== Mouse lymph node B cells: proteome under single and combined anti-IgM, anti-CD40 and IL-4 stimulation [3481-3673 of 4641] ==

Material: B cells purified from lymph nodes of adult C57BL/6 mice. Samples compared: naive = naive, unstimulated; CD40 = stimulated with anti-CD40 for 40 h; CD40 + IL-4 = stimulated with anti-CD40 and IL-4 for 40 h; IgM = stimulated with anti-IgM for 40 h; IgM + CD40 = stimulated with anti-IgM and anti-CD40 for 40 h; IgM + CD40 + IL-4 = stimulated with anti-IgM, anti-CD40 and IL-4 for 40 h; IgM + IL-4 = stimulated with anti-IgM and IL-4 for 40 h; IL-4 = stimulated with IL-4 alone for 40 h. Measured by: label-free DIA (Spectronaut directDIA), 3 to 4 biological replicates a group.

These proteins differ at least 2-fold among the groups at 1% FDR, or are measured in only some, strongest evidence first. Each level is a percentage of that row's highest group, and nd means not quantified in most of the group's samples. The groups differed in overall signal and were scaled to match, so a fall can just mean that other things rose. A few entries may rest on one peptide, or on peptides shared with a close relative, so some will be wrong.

gene,protein,naive,CD40,CD40 + IL-4,IgM,IgM + CD40,IgM + CD40 + IL-4,IgM + IL-4,IL-4
Romo1,Reactive oxygen species modulator 1,14,37,61,100,59,87,44,35
Saysd1,SAYSvFN domain-containing protein 1,nd,54,29,49,32,66,100,58
Ubqln4,Ubiquilin-4,63,40,97,77,78,96,100,89
Arf6,ADP-ribosylation factor 6,88,100,60,76,71,56,50,71
Slc48a1,Heme transporter HRG1,29,22,85,12,nd,17,nd,100
Tpst1,Protein-tyrosine sulfotransferase 1,52,33,100,35,49,51,65,83
Ccdc88a,Girdin,nd,nd,50,100,68,52,70,17
Eif1,Eukaryotic translation initiation factor 1,41,88,67,93,100,87,86,63
Exoc6,Exocyst complex component 6,72,47,85,70,71,73,86,100
Rps23,Small ribosomal subunit protein uS12,45,56,100,89,90,95,95,89
Lamp2,Lysosome-associated membrane glycoprotein 2,43,85,69,100,86,80,59,69
Ubtf,Nucleolar transcription factor 1,100,83,68,62,48,52,62,100
Tjp3,Tight junction protein ZO-3,26,28,35,91,45,73,100,68
Ehmt1,Histone-lysine N-methyltransferase EHMT1,48,58,97,88,86,95,100,70
Carmil2,"Capping protein, Arp2/3 and myosin-I linker protein 2",100,96,75,62,46,66,77,93
Jade2,E3 ubiquitin-protein ligase Jade-2,100,97,77,63,73,41,61,60
Mccc2,"Methylcrotonoyl-CoA carboxylase beta chain, mitochondrial",100,57,67,41,36,37,55,79
Nprl3,GATOR1 complex protein NPRL3,100,nd,60,nd,25,70,64,59
Mrtfb,Myocardin-related transcription factor B,51,59,65,54,38,51,73,100
S100a13,Protein S100-A13,54,41,77,52,42,43,46,100
Ldah,Lipid droplet-associated hydrolase,51,100,28,52,48,32,30,37
Naa35,"N-alpha-acetyltransferase 35, NatC auxiliary subunit",47,80,76,98,100,98,91,77
Qki,KH domain-containing RNA-binding protein QKI,100,75,49,77,68,59,54,58
Wdr74,WD repeat-containing protein 74,48,61,87,82,100,98,85,63
Mrps12,Small ribosomal subunit protein uS12m,28,43,81,73,100,92,74,39
Chek2,Serine/threonine-protein kinase Chk2,42,55,61,100,98,83,80,47
Atl2,Atlastin-2,46,47,98,67,65,94,100,87
Gfi1,Zinc finger protein Gfi-1,nd,nd,27,nd,nd,100,83,32
Pex1,Peroxisomal ATPase PEX1,17,31,81,43,41,74,100,62
Zfp2,Zinc finger protein ZFP2,35,47,100,61,53,63,97,94
Agpat4,1-acyl-sn-glycerol-3-phosphate acyltransferase delta,87,100,76,66,83,27,36,60
Faim,Fas apoptotic inhibitory molecule 1,61,64,90,45,46,69,100,95
Pklr,Pyruvate kinase PKLR,nd,24,82,46,100,84,nd,27
Uqcc5,Ubiquinol-cytochrome c reductase complex assembly factor 5,33,58,100,79,77,83,97,63
Rimoc1,RAB7A-interacting MON1-CCZ1 complex subunit 1,59,63,52,55,45,45,50,100
Ebag9,Receptor-binding cancer antigen expressed on SiSo cells,100,78,27,50,47,43,28,35
Ttc9c,Tetratricopeptide repeat protein 9C,41,84,78,84,83,81,80,100
Snx6,Sorting nexin-6,100,84,51,53,43,46,44,71
Exoc6b,Exocyst complex component 6B,36,78,69,47,nd,67,83,100
Nek7,Serine/threonine-protein kinase Nek7,81,95,44,100,63,53,54,75
Csnk1g3,Casein kinase I isoform gamma-3,86,100,65,65,59,50,50,77
Msl1,Male-specific lethal 1 homolog,100,41,59,28,29,38,46,54
Sh3bp5,SH3 domain-binding protein 5,27,38,100,69,47,48,70,57
Hus1,Checkpoint protein HUS1,81,100,50,81,89,70,49,50
Mapk8,Mitogen-activated protein kinase 8,26,42,96,65,73,100,55,98
Chtop,Chromatin target of PRMT1 protein,100,63,56,49,49,46,46,72
Cmc4,Cx9C motif-containing protein 4,81,100,47,41,37,37,46,79
Gclc,Glutamate--cysteine ligase catalytic subunit,67,100,53,69,56,49,53,78
Rab11a,Ras-related protein Rab-11A,66,73,82,38,47,64,88,100
Syap1,Synapse-associated protein 1,51,85,74,54,45,57,67,100
Bbx,HMG box transcription factor BBX,37,47,100,41,46,54,60,92
Zdhhc20,Palmitoyltransferase ZDHHC20,75,47,95,39,72,94,100,96
Pacc1,Proton-activated chloride channel,100,70,57,51,51,39,33,41
Chordc1,Cysteine and histidine-rich domain-containing protein 1,48,76,89,89,100,95,92,88
Mrps21,Small ribosomal subunit protein bS21m,53,49,94,92,100,94,93,72
Kdm5a,Lysine-specific demethylase 5A,100,67,69,46,44,37,44,69
Abhd11,sn-1-specific diacylglycerol lipase ABHD11,100,46,42,40,44,42,41,51
Ptpra,Receptor-type tyrosine-protein phosphatase alpha,40,81,71,68,67,44,52,100
Tomm40,Mitochondrial import receptor subunit TOM40 homolog,49,66,69,84,100,88,71,53
Casc3,Protein CASC3,43,46,94,39,37,64,100,75
Heg1,Protein HEG homolog 1,nd,45,30,100,67,31,41,29
Man2b1,Lysosomal alpha-mannosidase,66,43,79,90,86,99,100,43
Ighm,Immunoglobulin heavy constant mu,59,75,97,55,51,51,48,100
Otud4,OTU domain-containing protein 4,49,84,96,96,95,88,100,89
Stx4,Syntaxin-4,72,92,67,59,44,62,53,100
Gimap6,GTPase IMAP family member 6,100,33,52,26,28,25,37,55
Pknox1,Homeobox protein PKNOX1,100,60,36,39,31,39,34,48
Krt19,"Keratin, type I cytoskeletal 19",100,41,65,20,17,31,15,25
Cd5,T-cell surface glycoprotein CD5,nd,21,18,55,15,36,100,16
Rnf135,E3 ubiquitin-protein ligase RNF135,nd,61,53,100,94,63,23,22
Bcas2,Pre-mRNA-splicing factor SPF27,100,44,56,54,54,49,42,56
Mgrn1,E3 ubiquitin-protein ligase MGRN1,13,96,46,57,100,67,74,59
P33monox,Putative monooxygenase p33MONOX,100,27,68,19,24,44,58,71
Wwp2,NEDD4-like E3 ubiquitin-protein ligase WWP2,81,39,88,38,42,44,60,100
Ptdss1,Phosphatidylserine synthase 1,100,60,40,39,39,32,34,53
Hdgf,Hepatoma-derived growth factor,83,100,49,67,63,57,55,62
Npm3,Nucleoplasmin-3,48,43,91,68,90,100,98,66
Entpd6,Ectonucleoside triphosphate diphosphohydrolase 6,17,67,84,56,73,52,72,100
Haus6,"Q6HAUS augmin-like complex, subunit 6",50,48,69,81,90,89,100,49
Ube2e1,Ubiquitin-conjugating enzyme E2 E1,39,73,82,70,86,93,100,66
Sumf1,Formylglycine-generating enzyme,nd,28,92,32,49,83,100,58
Strip1,Striatin-interacting protein 1,100,79,67,48,45,50,54,75
Gon4l,GON-4-like protein,43,43,97,55,82,93,100,61
Wbp2,WW domain-binding protein 2,100,74,41,63,56,44,40,57
Eloc,Elongin-C,41,65,58,87,95,100,87,38
Dis3l,DIS3-like exonuclease 1,100,58,45,42,35,35,35,56
Coq4,"Ubiquinone biosynthesis protein COQ4 homolog, mitochondrial",35,58,72,84,100,89,78,59
Vps4a,Vacuolar protein sorting-associated protein 4A,100,58,55,47,43,42,46,76
Lamtor5,Ragulator complex protein LAMTOR5,26,80,47,94,87,100,76,35
Ighv1-84,Immunoglobulin heavy variable 1-84,100,47,nd,12,18,16,nd,80
Pias1,E3 SUMO-protein ligase PIAS1,100,71,56,67,65,49,48,68
Vamp4,Vesicle-associated membrane protein 4,43,100,43,51,41,47,36,45
P10404,MLV-related proviral Env polyprotein,16,47,65,90,100,87,80,56
Scnm1,Sodium channel modifier 1,100,54,72,47,56,66,84,74
Rpia,Ribose-5-phosphate isomerase,100,70,45,61,61,50,44,61
Mtmr9,Myotubularin-related protein 9,99,85,64,66,46,64,69,100
Camsap2,Calmodulin-regulated spectrin-associated protein 2,nd,40,62,21,30,38,37,100
Chmp1a,Charged multivesicular body protein 1a,100,71,53,48,43,40,39,58
Degs1,Sphingolipid delta(4)-desaturase DES1,42,59,68,87,95,100,85,47
Zdbf2,DBF4-type zinc finger-containing protein 2 homolog,100,69,22,47,40,24,22,35
Haus5,HAUS augmin-like complex subunit 5,50,39,87,66,93,87,100,60
Itgb1bp1,Integrin beta-1-binding protein 1,39,70,64,29,27,47,46,100
Pank3,Pantothenate kinase 3,22,34,43,61,100,87,62,31
Atp5me,"ATP synthase F(0) complex subunit e, mitochondrial",45,65,94,83,83,88,92,100
Suv39h2,Histone-lysine N-methyltransferase SUV39H2,40,nd,76,55,50,100,89,26
Gosr1,Golgi SNAP receptor complex member 1,29,44,100,45,38,54,54,76
Gpat4,Glycerol-3-phosphate acyltransferase 4,70,32,100,36,47,69,91,71
Gmps,GMP synthase [glutamine-hydrolyzing],40,70,80,80,97,100,94,56
Itpkc,Inositol-trisphosphate 3-kinase C,55,73,69,32,29,64,100,77
Ccsap,"Centriole, cilia and spindle-associated protein",100,84,32,nd,nd,nd,20,53
Nrgn,Neurogranin,nd,nd,11,100,38,66,66,29
Triobp,TRIO and F-actin-binding protein,48,31,72,50,40,76,99,100
Tvp23b,Golgi apparatus membrane protein TVP23 homolog B,nd,100,17,92,89,57,16,nd
Scaf4,SR-related and CTD-associated factor 4,100,71,56,54,49,46,49,67
Dcun1d2,DCN1-like protein 2,100,12,68,67,nd,nd,83,95
Sec14l1,SEC14-like protein 1,nd,nd,36,30,47,100,95,22
Erg28,Ergosterol biosynthetic protein 28 homolog,40,59,100,47,61,89,95,72
Tmem164,Transmembrane protein 164,nd,nd,52,27,43,78,100,nd
Kmt2a,Histone-lysine N-methyltransferase 2A,85,63,100,43,54,56,78,91
Bcl9,B-cell CLL/lymphoma 9 protein,nd,34,100,15,21,22,34,nd
Aktip,AKT-interacting protein,nd,37,73,12,22,63,94,100
Dph6,Diphthine--ammonia ligase,38,75,68,88,100,71,63,61
Gzma,Granzyme A,nd,nd,100,nd,nd,11,nd,59
Agfg1,Arf-GAP domain and FG repeat-containing protein 1,45,68,89,79,88,100,80,77
Eps8,Epidermal growth factor receptor kinase substrate 8,nd,nd,100,nd,nd,12,13,nd
Cpox,"Oxygen-dependent coproporphyrinogen-III oxidase, mitochondrial",22,22,100,29,46,51,18,18
Polm,DNA-directed DNA/RNA polymerase mu,100,28,60,20,40,31,34,32
Fam210b,"Protein FAM210B, mitochondrial",nd,82,49,52,40,43,45,100
Trdmt1,tRNA (cytosine(38)-C(5))-methyltransferase,33,29,100,37,99,79,84,39
Rap2b,Ras-related protein Rap-2b,78,99,37,100,62,54,63,65
Ide,Insulin-degrading enzyme,41,48,64,100,83,91,99,58
Akap12,A-kinase anchor protein 12,48,100,34,47,35,51,48,57
Nob1,RNA-binding protein NOB1,26,50,68,85,100,92,75,49
Mus81,Structure-specific endonuclease subunit MUS81,100,17,37,62,30,37,60,32
Cd200,OX-2 membrane glycoprotein,81,100,48,37,39,40,50,78
Nadsyn1,Glutamine-dependent NAD(+) synthetase,100,85,39,68,39,44,46,82
Slc25a25,Mitochondrial adenyl nucleotide antiporter SLC25A25,67,nd,70,32,73,100,70,78
Znf414,Zinc finger protein 414,nd,nd,100,32,21,96,77,61
Gtpbp10,GTP-binding protein 10,24,32,85,70,80,86,100,61
Agap3,"Arf-GAP with GTPase, ANK repeat and PH domain-containing protein 3",42,29,100,72,76,77,95,67
Crot,Peroxisomal carnitine O-octanoyltransferase,100,32,38,42,37,43,42,35
Nit1,Deaminated glutathione amidase,100,89,49,64,52,58,57,73
Q8C3W1,Uncharacterized protein C1orf198 homolog,nd,nd,84,31,50,100,97,24
Fut8,"Alpha-(1,6)-fucosyltransferase",nd,61,58,79,100,18,13,22
Ndfip1,NEDD4 family-interacting protein 1,nd,nd,28,nd,nd,53,100,nd
Rad51c,DNA repair protein RAD51 homolog 3,nd,nd,71,69,60,100,77,14
Bcl7b,B-cell CLL/lymphoma 7 protein family member B,100,87,66,58,50,49,51,83
Tcof1,Treacle protein,100,92,75,53,49,57,60,95
Adss1,Adenylosuccinate synthetase isozyme 1,94,52,38,43,45,93,100,63
St7,Suppressor of tumorigenicity 7 protein,nd,nd,67,nd,nd,32,34,100
Ly86,Lymphocyte antigen 86,86,81,48,100,66,47,57,69
Ppp2r5a,Serine/threonine-protein phosphatase 2A 56 kDa regulatory subunit alpha isoform,100,70,51,55,52,48,54,70
Polr1h,DNA-directed RNA polymerase I subunit RPA12,58,32,62,67,100,77,60,39
Satb1,DNA-binding protein SATB1,51,47,73,61,62,80,78,100
Kif13b,A0A286Kinesin family member 13B,33,36,41,80,100,69,59,40
Trip10,Cdc42-interacting protein 4,27,46,39,61,65,79,100,70
Irgm1,Immunity-related GTPase family M protein 1,52,47,100,33,72,58,55,93
Desi2,Deubiquitinase DESI2,nd,50,48,83,100,63,47,41
Cog5,Conserved oligomeric Golgi complex subunit 5,46,75,95,88,89,86,93,100
Zc3h15,Zinc finger CCCH domain-containing protein 15,50,71,77,87,100,95,85,66
Tdg,G/T mismatch-specific thymine DNA glycosylase,37,52,100,27,31,42,41,92
Nopchap1,NOP protein chaperone 1,41,46,82,60,72,73,100,64
N4bp3,NEDD4-binding protein 3,nd,100,nd,38,nd,14,nd,nd
Pdlim2,PDZ and LIM domain protein 2,97,79,65,57,46,63,84,100
Snrpg,Small nuclear ribonucleoprotein G,39,76,100,67,62,76,80,70
Il4r,Interleukin-4 receptor subunit alpha,64,51,100,12,59,51,57,79
Chchd5,Coiled-coil-helix-coiled-coil-helix domain-containing protein 5,nd,nd,78,57,58,88,100,15
Mid1ip1,Mid1-interacting protein 1,nd,43,54,65,100,63,95,26
Cdv3,Protein CDV3,50,80,72,82,98,100,86,61
Leprot,Leptin receptor gene-related protein,100,63,39,48,38,29,nd,nd
Tamm41,"Phosphatidate cytidylyltransferase, mitochondrial",81,47,100,85,85,92,90,86
Cdk6,Cyclin-dependent kinase 6,22,24,69,28,36,43,63,100
Qars1,Glutamine--tRNA ligase,50,68,70,100,95,86,79,70
Hnrnph3,D3Heterogeneous nuclear ribonucleoprotein H3,100,82,56,58,50,48,43,57
Pfn3,Profilin-3,nd,100,40,56,45,39,34,62
Nup85,Nuclear pore complex protein Nup85,43,50,83,67,73,91,100,58
Map7d1,MAP7 domain-containing protein 1,54,43,85,50,53,94,100,73
Rap1b,Ras-related protein Rap-1b,62,100,49,95,68,57,56,73
Zfand5,AN1-type zinc finger protein 5,36,51,48,71,87,100,98,42
Rab27a,Ras-related protein Rab-27A,41,50,100,77,77,75,67,54
Tbc1d13,TBC1 domain family member 13,100,55,45,42,37,36,38,65
Rcbtb2,RCC1 and BTB domain-containing protein 2,nd,42,85,100,94,36,58,62
Mpv17,Mitochondrial inner membrane protein Mpv17,66,36,64,26,17,32,63,100
Cep85,Centrosomal protein of 85 kDa,nd,nd,70,13,27,55,100,35
Prkd1,Serine/threonine-protein kinase D1,100,83,23,nd,nd,nd,nd,43
Ddx50,ATP-dependent RNA helicase DDX50,49,57,100,95,87,90,89,76
Plekhf2,Pleckstrin homology domain-containing family F member 2,100,80,53,57,50,58,52,78
Ei24,Etoposide-induced protein 2.4,56,100,56,75,69,44,37,61
Thap4,Peroxynitrite isomerase THAP4,23,nd,59,17,31,52,100,32
Cyria,CYFIP-related Rac1 interactor A,100,65,36,47,44,31,27,44
Cab39l,Calcium-binding protein 39-like,86,45,65,47,42,65,75,100
Sugp2,SURP and G-patch domain-containing protein 2,44,19,100,28,24,41,57,96
Vps18,Vacuolar protein sorting-associated protein 18 homolog,100,78,58,54,49,50,54,79